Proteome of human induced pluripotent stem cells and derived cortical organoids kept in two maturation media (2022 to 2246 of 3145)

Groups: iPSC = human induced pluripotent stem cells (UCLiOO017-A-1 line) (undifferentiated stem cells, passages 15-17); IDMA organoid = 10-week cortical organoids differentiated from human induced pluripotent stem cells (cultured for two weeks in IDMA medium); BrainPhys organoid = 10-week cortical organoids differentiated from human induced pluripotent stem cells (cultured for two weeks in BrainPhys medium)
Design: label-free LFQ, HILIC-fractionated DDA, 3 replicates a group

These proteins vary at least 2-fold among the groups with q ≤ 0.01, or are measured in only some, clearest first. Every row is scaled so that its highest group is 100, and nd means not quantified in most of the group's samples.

PTBP3 (Polypyrimidine tract-binding protein 3): iPSC = 100, IDMA organoid = 30, BrainPhys organoid = nd; MSN (Moesin): iPSC = 100, IDMA organoid = 55, BrainPhys organoid = 37; RPA2 (Replication protein A 32 kDa subunit): iPSC = 100, IDMA organoid = 36, BrainPhys organoid = 34; TBC1D17 (TBC1 domain family member 17): iPSC = 36, IDMA organoid = 100, BrainPhys organoid = 65; RPL35 (Large ribosomal subunit protein uL29): iPSC = 100, IDMA organoid = 53, BrainPhys organoid = 36; HTRA2 (Serine protease HTRA2, mitochondrial): iPSC = 29, IDMA organoid = 50, BrainPhys organoid = 100; CHMP2A (Charged multivesicular body protein 2a): iPSC = 38, IDMA organoid = 100, BrainPhys organoid = 99; PPP6R3 (Serine/threonine-protein phosphatase 6 regulatory subunit 3): iPSC = 100, IDMA organoid = 39, BrainPhys organoid = 46; SORBS2 (Sorbin and SH3 domain-containing protein 2): iPSC = 36, IDMA organoid = 65, BrainPhys organoid = 100; ADAR (Double-stranded RNA-specific adenosine deaminase): iPSC = 100, IDMA organoid = 61, BrainPhys organoid = 36; HNRNPM (Heterogeneous nuclear ribonucleoprotein M): iPSC = 100, IDMA organoid = 57, BrainPhys organoid = 36; RPS3 (Small ribosomal subunit protein uS3): iPSC = 100, IDMA organoid = 43, BrainPhys organoid = 75; ANAPC7 (Anaphase-promoting complex subunit 7): iPSC = 100, IDMA organoid = 35, BrainPhys organoid = 39; ZZEF1 (Zinc finger ZZ-type and EF-hand domain-containing protein 1): iPSC = 30, IDMA organoid = 75, BrainPhys organoid = 100; RBM14 (RNA-binding protein 14): iPSC = 100, IDMA organoid = 58, BrainPhys organoid = 42; TNPO1 (Transportin-1): iPSC = 100, IDMA organoid = 40, BrainPhys organoid = 46; PEPD (Xaa-Pro dipeptidase): iPSC = 35, IDMA organoid = 47, BrainPhys organoid = 100; RAB33B (Ras-related protein Rab-33B): iPSC = 37, IDMA organoid = 96, BrainPhys organoid = 100; EXOSC1 (Exosome complex component CSL4): iPSC = 100, IDMA organoid = 37, BrainPhys organoid = nd.
CTCF (Transcriptional repressor CTCF): iPSC = 53, IDMA organoid = 100, BrainPhys organoid = 33; AK2 (Adenylate kinase 2, mitochondrial): iPSC = 100, IDMA organoid = 36, BrainPhys organoid = 38; FBXO21 (F-box only protein 21): iPSC = 35, IDMA organoid = 100, BrainPhys organoid = 60; RTL8C/RTL8B (Retrotransposon Gag-like protein 8C): iPSC = 36, IDMA organoid = 100, BrainPhys organoid = 83; DICER1 (Endoribonuclease Dicer): iPSC = 100, IDMA organoid = 46, BrainPhys organoid = 36; RAB7A (Ras-related protein Rab-7a): iPSC = 36, IDMA organoid = 67, BrainPhys organoid = 100; ATP6AP1 (V-type proton ATPase subunit S1): iPSC = 32, IDMA organoid = 82, BrainPhys organoid = 100; PLIN3 (Perilipin-3): iPSC = 100, IDMA organoid = 34, BrainPhys organoid = 34; ILF2 (Interleukin enhancer-binding factor 2): iPSC = 100, IDMA organoid = 57, BrainPhys organoid = 40; PAG1 (Phosphoprotein associated with glycosphingolipid-enriched microdomains 1): iPSC = nd, IDMA organoid = 100, BrainPhys organoid = 27; LACTB2 (Endoribonuclease LACTB2): iPSC = 100, IDMA organoid = 30, BrainPhys organoid = 49; DPM3 (Dolichol-phosphate mannosyltransferase subunit 3): iPSC = 28, IDMA organoid = 46, BrainPhys organoid = 100; TLE5 (TLE family member 5): iPSC = 59, IDMA organoid = 100, BrainPhys organoid = 33; FRY (Protein furry homolog): iPSC = nd, IDMA organoid = 36, BrainPhys organoid = 100; BCAN (Brevican core protein): iPSC = nd, IDMA organoid = 100, BrainPhys organoid = 36; VPS53 (Vacuolar protein sorting-associated protein 53 homolog): iPSC = 38, IDMA organoid = 100, BrainPhys organoid = 71; HYI (Putative hydroxypyruvate isomerase): iPSC = nd, IDMA organoid = 100, BrainPhys organoid = 39; ACADSB (Short/branched chain specific acyl-CoA dehydrogenase, mitochondrial): iPSC = 36, IDMA organoid = 41, BrainPhys organoid = 100; CLIP1 (CAP-Gly domain-containing linker protein 1): iPSC = 32, IDMA organoid = 100, BrainPhys organoid = 40.
DR1 (Protein Dr1): iPSC = 100, IDMA organoid = 77, BrainPhys organoid = 29; ZNF598 (E3 ubiquitin-protein ligase ZNF598): iPSC = 100, IDMA organoid = 63, BrainPhys organoid = 38; FLRT3 (Leucine-rich repeat transmembrane protein FLRT3): iPSC = nd, IDMA organoid = 100, BrainPhys organoid = 29; TCEAL2 (Transcription elongation factor A protein-like 2): iPSC = 36, IDMA organoid = 100, BrainPhys organoid = nd; H0Y980 (Uncharacterized protein): iPSC = 100, IDMA organoid = 32, BrainPhys organoid = nd; GLTP (Glycolipid transfer protein): iPSC = 100, IDMA organoid = 40, BrainPhys organoid = 33; SH3GLB1 (Endophilin-B1): iPSC = 39, IDMA organoid = 100, BrainPhys organoid = 78; ACAT2 (Acetyl-CoA acetyltransferase, cytosolic): iPSC = 34, IDMA organoid = 100, BrainPhys organoid = 45; AHCYL2 (Adenosylhomocysteinase 3): iPSC = 36, IDMA organoid = 84, BrainPhys organoid = 100; TOMM70 (Mitochondrial import receptor subunit TOM70): iPSC = 45, IDMA organoid = 89, BrainPhys organoid = 100; TUFM (Elongation factor Tu, mitochondrial): iPSC = 41, IDMA organoid = 92, BrainPhys organoid = 100; EPN1 (Epsin-1): iPSC = 62, IDMA organoid = 100, BrainPhys organoid = 39; SYMPK (Symplekin): iPSC = 100, IDMA organoid = 49, BrainPhys organoid = 37; BDH2 (Dehydrogenase/reductase SDR family member 6): iPSC = 100, IDMA organoid = 61, BrainPhys organoid = 35; UBR3 (E3 ubiquitin-protein ligase UBR3): iPSC = 29, IDMA organoid = 100, BrainPhys organoid = 96; ACP2 (Lysosomal acid phosphatase): iPSC = 38, IDMA organoid = 99, BrainPhys organoid = 100; EPS8 (Epidermal growth factor receptor kinase substrate 8): iPSC = nd, IDMA organoid = 100, BrainPhys organoid = 13; FAF2 (FAS-associated factor 2): iPSC = 34, IDMA organoid = 70, BrainPhys organoid = 100; SRPK2 (SRSF protein kinase 2): iPSC = 35, IDMA organoid = 100, BrainPhys organoid = 63.
SLC39A6 (Zinc transporter ZIP6): iPSC = 39, IDMA organoid = 100, BrainPhys organoid = 49; DUSP3 (Dual specificity protein phosphatase 3): iPSC = 35, IDMA organoid = 100, BrainPhys organoid = 49; PTCD1 (Pentatricopeptide repeat-containing protein 1, mitochondrial): iPSC = nd, IDMA organoid = 29, BrainPhys organoid = 100; UQCRFS1/UQCRFS1P1 (Cytochrome b-c1 complex subunit Rieske, mitochondrial): iPSC = 43, IDMA organoid = 87, BrainPhys organoid = 100; RAB5B (Ras-related protein Rab-5B): iPSC = 32, IDMA organoid = 90, BrainPhys organoid = 100; MAN2A2 (Alpha-mannosidase 2x): iPSC = nd, IDMA organoid = 100, BrainPhys organoid = 29; THOC6 (THO complex subunit 6): iPSC = 100, IDMA organoid = 56, BrainPhys organoid = 36; UBXN1 (UBX domain-containing protein 1): iPSC = 100, IDMA organoid = 57, BrainPhys organoid = 33; NFS1 (Cysteine desulfurase): iPSC = 42, IDMA organoid = 50, BrainPhys organoid = 100; BACC1 (BPTF-associated chromatin complex component 1): iPSC = 100, IDMA organoid = 58, BrainPhys organoid = 36; CTSD (Cathepsin D): iPSC = 35, IDMA organoid = 61, BrainPhys organoid = 100; ATP2B3 (Plasma membrane calcium-transporting ATPase 3): iPSC = 33, IDMA organoid = 90, BrainPhys organoid = 100; VPS41 (Vacuolar protein sorting-associated protein 41 homolog): iPSC = 37, IDMA organoid = 57, BrainPhys organoid = 100; CRKL (Crk-like protein): iPSC = 100, IDMA organoid = 60, BrainPhys organoid = 43; MACROD2 (ADP-ribose glycohydrolase MACROD2): iPSC = nd, IDMA organoid = 100, BrainPhys organoid = 31; SEPTIN5 (Septin-5): iPSC = nd, IDMA organoid = 49, BrainPhys organoid = 100; OGA (Protein O-GlcNAcase): iPSC = 70, IDMA organoid = 100, BrainPhys organoid = 39; PPP1R18 (Phostensin): iPSC = 51, IDMA organoid = 100, BrainPhys organoid = 29; BAD (Bcl2-associated agonist of cell death): iPSC = 29, IDMA organoid = 72, BrainPhys organoid = 100.
RPS13 (Small ribosomal subunit protein uS15): iPSC = 100, IDMA organoid = 36, BrainPhys organoid = 54; ARHGAP5 (Rho GTPase-activating protein 5): iPSC = 50, IDMA organoid = 100, BrainPhys organoid = 41; PROM1 (Prominin-1): iPSC = 100, IDMA organoid = 36, BrainPhys organoid = nd; MARCKSL1 (MARCKS-related protein): iPSC = 100, IDMA organoid = 66, BrainPhys organoid = 31; RPP40 (Ribonuclease P protein subunit p40): iPSC = 100, IDMA organoid = 35, BrainPhys organoid = 44; CDK9 (Cyclin-dependent kinase 9): iPSC = 100, IDMA organoid = 38, BrainPhys organoid = nd; RALGAPA1 (Ral GTPase-activating protein subunit alpha-1): iPSC = 29, IDMA organoid = 100, BrainPhys organoid = 99; CPSF6 (Cleavage and polyadenylation specificity factor subunit 6): iPSC = 100, IDMA organoid = 88, BrainPhys organoid = 40; BPHL (Serine hydrolase BPHL): iPSC = 39, IDMA organoid = 82, BrainPhys organoid = 100; DMTN (Dematin): iPSC = nd, IDMA organoid = 100, BrainPhys organoid = 36; CYB5B (Cytochrome b5 type B): iPSC = 36, IDMA organoid = 68, BrainPhys organoid = 100; FAT1 (Protocadherin Fat 1): iPSC = 100, IDMA organoid = nd, BrainPhys organoid = 39; C1orf198 (Uncharacterized protein C1orf198): iPSC = 78, IDMA organoid = 100, BrainPhys organoid = 37; ZNHIT2 (Zinc finger HIT domain-containing protein 2): iPSC = 100, IDMA organoid = 34, BrainPhys organoid = nd; ADGRB3 (Adhesion G protein-coupled receptor B3): iPSC = nd, IDMA organoid = 100, BrainPhys organoid = 30; MARS1 (Methionine--tRNA ligase, cytoplasmic): iPSC = 100, IDMA organoid = 44, BrainPhys organoid = 55; HSPA14 (Heat shock 70 kDa protein 14): iPSC = 100, IDMA organoid = 36, BrainPhys organoid = 44; MIX23 (Protein MIX23): iPSC = 100, IDMA organoid = 47, BrainPhys organoid = 30; DOCK7 (Dedicator of cytokinesis protein 7): iPSC = 37, IDMA organoid = 100, BrainPhys organoid = 64.
PFN1 (Profilin-1): iPSC = 100, IDMA organoid = 33, BrainPhys organoid = 49; GPX4 (Phospholipid hydroperoxide glutathione peroxidase GPX4): iPSC = 31, IDMA organoid = 100, BrainPhys organoid = 91; YKT6 (Synaptobrevin homolog YKT6): iPSC = 34, IDMA organoid = 75, BrainPhys organoid = 100; PTPRA (Receptor-type tyrosine-protein phosphatase alpha): iPSC = 32, IDMA organoid = 100, BrainPhys organoid = 32; DERA (Deoxyribose-phosphate aldolase): iPSC = 100, IDMA organoid = 34, BrainPhys organoid = 64; ARF6 (ADP-ribosylation factor 6): iPSC = 32, IDMA organoid = 54, BrainPhys organoid = 100; PGAP1 (GPI inositol-deacylase): iPSC = nd, IDMA organoid = 41, BrainPhys organoid = 100; TMED10 (Transmembrane emp24 domain-containing protein 10): iPSC = 43, IDMA organoid = 80, BrainPhys organoid = 100; EEPD1 (Endonuclease/exonuclease/phosphatase family domain-containing protein 1): iPSC = nd, IDMA organoid = 48, BrainPhys organoid = 100; FOXK1 (Forkhead box protein K1): iPSC = 39, IDMA organoid = 93, BrainPhys organoid = 100; LDAH (Lipid droplet-associated hydrolase): iPSC = 35, IDMA organoid = 53, BrainPhys organoid = 100; TBK1 (Serine/threonine-protein kinase TBK1): iPSC = 40, IDMA organoid = 85, BrainPhys organoid = 100; NUDT11 (Diphosphoinositol polyphosphate phosphohydrolase 3-beta): iPSC = 37, IDMA organoid = 100, BrainPhys organoid = 99; BPNT1 (3'(2'),5'-bisphosphate nucleotidase 1): iPSC = 38, IDMA organoid = 100, BrainPhys organoid = 70; UBA6 (Ubiquitin-like modifier-activating enzyme 6): iPSC = 40, IDMA organoid = 72, BrainPhys organoid = 100; PITPNM1 (Membrane-associated phosphatidylinositol transfer protein 1): iPSC = 30, IDMA organoid = 80, BrainPhys organoid = 100; SSU72 (RNA polymerase II subunit A C-terminal domain phosphatase SSU72): iPSC = 100, IDMA organoid = 43, BrainPhys organoid = 39; GRK3 (G protein-coupled receptor kinase 3): iPSC = nd, IDMA organoid = 30, BrainPhys organoid = 100; SEPTIN9 (Septin-9): iPSC = 100, IDMA organoid = 48, BrainPhys organoid = 41.
ADCY1 (Adenylate cyclase type 1): iPSC = nd, IDMA organoid = 100, BrainPhys organoid = 33; UBE2Z (Ubiquitin-conjugating enzyme E2 Z): iPSC = 36, IDMA organoid = 100, BrainPhys organoid = 72; NAE1 (NEDD8-activating enzyme E1 regulatory subunit): iPSC = 36, IDMA organoid = 57, BrainPhys organoid = 100; EIPR1 (EARP and GARP complex-interacting protein 1): iPSC = 40, IDMA organoid = 100, BrainPhys organoid = 99; SLC3A2 (Amino acid transporter heavy chain SLC3A2): iPSC = 100, IDMA organoid = 45, BrainPhys organoid = 62; METAP1 (Methionine aminopeptidase 1): iPSC = 50, IDMA organoid = 37, BrainPhys organoid = 100; APIP (Methylthioribulose-1-phosphate dehydratase): iPSC = 100, IDMA organoid = 36, BrainPhys organoid = nd; ABI1 (Abl interactor 1): iPSC = 34, IDMA organoid = 100, BrainPhys organoid = 64; SH3BGRL (Adapter SH3BGRL): iPSC = 36, IDMA organoid = 100, BrainPhys organoid = 66; DNM1L (Dynamin-1-like protein): iPSC = 46, IDMA organoid = 99, BrainPhys organoid = 100; PTEN (Phosphatidylinositol 3,4,5-trisphosphate 3-phosphatase and dual-specificity protein phosphatase PTEN): iPSC = nd, IDMA organoid = 45, BrainPhys organoid = 100; FAM171A1 (Protein FAM171A1): iPSC = nd, IDMA organoid = 100, BrainPhys organoid = 31; PTPN11 (Tyrosine-protein phosphatase non-receptor type 11): iPSC = 45, IDMA organoid = 100, BrainPhys organoid = 99; VPS26A (Vacuolar protein sorting-associated protein 26A): iPSC = 42, IDMA organoid = 42, BrainPhys organoid = 100; ITM2B (Integral membrane protein 2B): iPSC = nd, IDMA organoid = 35, BrainPhys organoid = 100; ARMC10 (Armadillo repeat-containing protein 10): iPSC = 35, IDMA organoid = 100, BrainPhys organoid = 86; SRSF12 (Serine/arginine-rich splicing factor 12): iPSC = 34, IDMA organoid = 100, BrainPhys organoid = 58; SLU7 (Pre-mRNA-splicing factor SLU7): iPSC = 100, IDMA organoid = 38, BrainPhys organoid = nd; CACYBP (Calcyclin-binding protein): iPSC = 100, IDMA organoid = 47, BrainPhys organoid = 38.
HEBP2 (Heme-binding protein 2): iPSC = 45, IDMA organoid = 100, BrainPhys organoid = 36; SYP (Synaptophysin): iPSC = nd, IDMA organoid = 34, BrainPhys organoid = 100; ARHGAP35 (Rho GTPase-activating protein 35): iPSC = 46, IDMA organoid = 100, BrainPhys organoid = 93; CNP (2',3'-cyclic-nucleotide 3'-phosphodiesterase): iPSC = 37, IDMA organoid = 77, BrainPhys organoid = 100; FTH1 (Ferritin heavy chain): iPSC = 30, IDMA organoid = 100, BrainPhys organoid = 49; TKT (Transketolase): iPSC = 100, IDMA organoid = 67, BrainPhys organoid = 39; SEC23A (Protein transport protein Sec23A): iPSC = 40, IDMA organoid = 100, BrainPhys organoid = 77; TSC1 (Hamartin): iPSC = 37, IDMA organoid = 86, BrainPhys organoid = 100; RAB8B (Ras-related protein Rab-8B): iPSC = 40, IDMA organoid = 68, BrainPhys organoid = 100; KAT7 (Histone acetyltransferase KAT7): iPSC = 100, IDMA organoid = 36, BrainPhys organoid = 36; FAM20B (Glycosaminoglycan xylosylkinase): iPSC = 39, IDMA organoid = 93, BrainPhys organoid = 100; IMMT (MICOS complex subunit MIC60): iPSC = 45, IDMA organoid = 96, BrainPhys organoid = 100; IGF1R (Insulin-like growth factor 1 receptor): iPSC = 100, IDMA organoid = 31, BrainPhys organoid = 34; CHCHD3 (MICOS complex subunit MIC19): iPSC = 31, IDMA organoid = 47, BrainPhys organoid = 100; LRWD1 (Leucine-rich repeat and WD repeat-containing protein 1): iPSC = 100, IDMA organoid = 45, BrainPhys organoid = 38; SELENOT (Thioredoxin reductase-like selenoprotein T): iPSC = 31, IDMA organoid = 54, BrainPhys organoid = 100; MAGED2 (Melanoma-associated antigen D2): iPSC = 100, IDMA organoid = 54, BrainPhys organoid = 38; PEX1 (Peroxisomal ATPase PEX1): iPSC = 100, IDMA organoid = 32, BrainPhys organoid = 39; SMARCC2 (SWI/SNF complex subunit SMARCC2): iPSC = 38, IDMA organoid = 100, BrainPhys organoid = 50.
NUDT21 (Cleavage and polyadenylation specificity factor subunit 5): iPSC = 100, IDMA organoid = 69, BrainPhys organoid = 44; CCAR1 (Cell division cycle and apoptosis regulator protein 1): iPSC = 100, IDMA organoid = 50, BrainPhys organoid = 46; TOP1 (DNA topoisomerase 1): iPSC = 100, IDMA organoid = 56, BrainPhys organoid = 46; KIAA0930 (Uncharacterized protein KIAA0930): iPSC = 36, IDMA organoid = 100, BrainPhys organoid = 91; EIF4ENIF1 (Eukaryotic translation initiation factor 4E transporter): iPSC = 95, IDMA organoid = 100, BrainPhys organoid = 41; NDUFA4 (Cytochrome c oxidase subunit NDUFA4): iPSC = 51, IDMA organoid = 37, BrainPhys organoid = 100; NTPCR (Cancer-related nucleoside-triphosphatase): iPSC = 100, IDMA organoid = 43, BrainPhys organoid = 33; ALDH18A1 (Delta-1-pyrroline-5-carboxylate synthase): iPSC = 100, IDMA organoid = 40, BrainPhys organoid = 55; RPL12 (Large ribosomal subunit protein uL11): iPSC = 100, IDMA organoid = 45, BrainPhys organoid = 56; FAT3 (Protocadherin Fat 3): iPSC = 43, IDMA organoid = 97, BrainPhys organoid = 100; CKMT1A (Creatine kinase U-type, mitochondrial): iPSC = 33, IDMA organoid = 60, BrainPhys organoid = 100; MPHOSPH8 (M-phase phosphoprotein 8): iPSC = 100, IDMA organoid = 37, BrainPhys organoid = nd; ALDH3A2 (Aldehyde dehydrogenase family 3 member A2): iPSC = 42, IDMA organoid = 76, BrainPhys organoid = 100; NUP93 (Nuclear pore complex protein Nup93): iPSC = 100, IDMA organoid = 40, BrainPhys organoid = 45; FMC1/LUC7L2 (Protein FMC1 homolog): iPSC = 100, IDMA organoid = 73, BrainPhys organoid = 40; CLYBL (Citramalyl-CoA lyase, mitochondrial): iPSC = 37, IDMA organoid = 49, BrainPhys organoid = 100; MMAB (Corrinoid adenosyltransferase MMAB): iPSC = 33, IDMA organoid = 100, BrainPhys organoid = 84; EPHA5 (Ephrin type-A receptor 5): iPSC = nd, IDMA organoid = 41, BrainPhys organoid = 100; AFG3L2 (Mitochondrial inner membrane m-AAA protease component AFG3L2): iPSC = 45, IDMA organoid = 70, BrainPhys organoid = 100.
KHDC4 (KH homology domain-containing protein 4): iPSC = 100, IDMA organoid = 33, BrainPhys organoid = nd; DMAP1 (DNA methyltransferase 1-associated protein 1): iPSC = 100, IDMA organoid = 62, BrainPhys organoid = 37; DMAC2L (ATP synthase subunit s, mitochondrial): iPSC = 34, IDMA organoid = 92, BrainPhys organoid = 100; CZIB (CXXC motif containing zinc binding protein): iPSC = 100, IDMA organoid = 83, BrainPhys organoid = 37; GATC (Glutamyl-tRNA(Gln) amidotransferase subunit C, mitochondrial): iPSC = 100, IDMA organoid = 34, BrainPhys organoid = 72; GTF3C5 (General transcription factor 3C polypeptide 5): iPSC = 100, IDMA organoid = 42, BrainPhys organoid = 31; RCN2 (Reticulocalbin-2): iPSC = 100, IDMA organoid = 49, BrainPhys organoid = 40; FBXO44 (F-box only protein 44): iPSC = nd, IDMA organoid = 38, BrainPhys organoid = 100; PSMB7 (Proteasome subunit beta type-7): iPSC = 100, IDMA organoid = 51, BrainPhys organoid = 41; GATD3 (Glutamine amidotransferase-like class 1 domain-containing protein 3, mitochondrial): iPSC = 37, IDMA organoid = 74, BrainPhys organoid = 100; RPS6KA3 (Ribosomal protein S6 kinase alpha-3): iPSC = 37, IDMA organoid = 74, BrainPhys organoid = 100; PAXBP1 (PAX3- and PAX7-binding protein 1): iPSC = 100, IDMA organoid = 35, BrainPhys organoid = 40; BCL9 (B-cell CLL/lymphoma 9 protein): iPSC = 100, IDMA organoid = 40, BrainPhys organoid = nd; TECPR2 (Tectonin beta-propeller repeat-containing protein 2): iPSC = 38, IDMA organoid = 100, BrainPhys organoid = 65; PRKAA1 (5'-AMP-activated protein kinase catalytic subunit alpha-1): iPSC = 36, IDMA organoid = 58, BrainPhys organoid = 100; VWA8 (von Willebrand factor A domain-containing protein 8): iPSC = 100, IDMA organoid = 32, BrainPhys organoid = 51; APC2 (Adenomatous polyposis coli protein 2): iPSC = nd, IDMA organoid = 100, BrainPhys organoid = 35; GRHPR (Glyoxylate reductase/hydroxypyruvate reductase): iPSC = 41, IDMA organoid = 70, BrainPhys organoid = 100; SEC62 (Translocation protein SEC62): iPSC = 39, IDMA organoid = 100, BrainPhys organoid = 82.
XPC (DNA repair protein complementing XP-C cells): iPSC = 100, IDMA organoid = 36, BrainPhys organoid = nd; SLC4A1AP (Kanadaptin): iPSC = 100, IDMA organoid = 58, BrainPhys organoid = 35; NAPA (Alpha-soluble NSF attachment protein): iPSC = 42, IDMA organoid = 70, BrainPhys organoid = 100; HS2ST1 (Heparan sulfate 2-O-sulfotransferase 1): iPSC = 35, IDMA organoid = 65, BrainPhys organoid = 100; DDX5 (Probable ATP-dependent RNA helicase DDX5): iPSC = 100, IDMA organoid = 74, BrainPhys organoid = 41; AMPD2 (AMP deaminase 2): iPSC = 42, IDMA organoid = 93, BrainPhys organoid = 100; APEH (Acylamino-acid-releasing enzyme): iPSC = 100, IDMA organoid = 53, BrainPhys organoid = 47; PALM3 (Paralemmin-3): iPSC = 100, IDMA organoid = 35, BrainPhys organoid = nd; MICALL1 (MICAL-like protein 1): iPSC = 93, IDMA organoid = 100, BrainPhys organoid = 33; TUB (Tubby protein homolog): iPSC = 32, IDMA organoid = 100, BrainPhys organoid = 60; TMCC1 (Transmembrane and coiled-coil domains protein 1): iPSC = nd, IDMA organoid = 100, BrainPhys organoid = 42; TM7SF2 (Delta(14)-sterol reductase TM7SF2): iPSC = nd, IDMA organoid = 43, BrainPhys organoid = 100; HSPA12A (Heat shock 70 kDa protein 12A): iPSC = nd, IDMA organoid = 38, BrainPhys organoid = 100; SCRIB (Protein scribble homolog): iPSC = 100, IDMA organoid = 61, BrainPhys organoid = 42; PGGT1B (Geranylgeranyl transferase type-1 subunit beta): iPSC = 100, IDMA organoid = 50, BrainPhys organoid = 40; PPIL2 (RING-type E3 ubiquitin-protein ligase PPIL2): iPSC = 100, IDMA organoid = 48, BrainPhys organoid = nd; RPS4X/RPS4Y2 (Small ribosomal subunit protein eS4, X isoform): iPSC = 100, IDMA organoid = 42, BrainPhys organoid = 39; IPO13 (Importin-13): iPSC = 38, IDMA organoid = 65, BrainPhys organoid = 100; GLRX3 (Glutaredoxin-3): iPSC = 100, IDMA organoid = 48, BrainPhys organoid = 42.
TXNL1 (Thioredoxin-like protein 1): iPSC = 46, IDMA organoid = 100, BrainPhys organoid = 89; DDX1 (ATP-dependent RNA helicase DDX1): iPSC = 42, IDMA organoid = 100, BrainPhys organoid = 70; NAA20 (N-alpha-acetyltransferase 20): iPSC = 100, IDMA organoid = 39, BrainPhys organoid = nd; ZMYM3 (Zinc finger MYM-type protein 3): iPSC = 100, IDMA organoid = 54, BrainPhys organoid = 36; LARP6 (La-related protein 6): iPSC = 35, IDMA organoid = 65, BrainPhys organoid = 100; CEND1 (Cell cycle exit and neuronal differentiation protein 1): iPSC = nd, IDMA organoid = 50, BrainPhys organoid = 100; USP39 (Ubiquitin carboxyl-terminal hydrolase 39): iPSC = 100, IDMA organoid = 47, BrainPhys organoid = 35; DBT (Lipoamide acyltransferase component of branched-chain alpha-keto acid dehydrogenase complex, mitochondrial): iPSC = 45, IDMA organoid = 87, BrainPhys organoid = 100; LMNB1 (Lamin-B1): iPSC = 92, IDMA organoid = 100, BrainPhys organoid = 42; ABHD16A (Phosphatidylserine lipase ABHD16A): iPSC = 42, IDMA organoid = 100, BrainPhys organoid = 95; PPP2CB (Serine/threonine-protein phosphatase 2A catalytic subunit beta isoform): iPSC = 35, IDMA organoid = 62, BrainPhys organoid = 100; IRF2BP2 (Interferon regulatory factor 2-binding protein 2): iPSC = 100, IDMA organoid = 39, BrainPhys organoid = nd; TPP2 (Tripeptidyl-peptidase 2): iPSC = 100, IDMA organoid = 47, BrainPhys organoid = 61; LAMP1 (Lysosome-associated membrane glycoprotein 1): iPSC = 36, IDMA organoid = 100, BrainPhys organoid = 65; MOCS3 (Adenylyltransferase and sulfurtransferase MOCS3): iPSC = 39, IDMA organoid = 46, BrainPhys organoid = 100; ZNF316 (Zinc finger protein 316): iPSC = 34, IDMA organoid = 100, BrainPhys organoid = 40.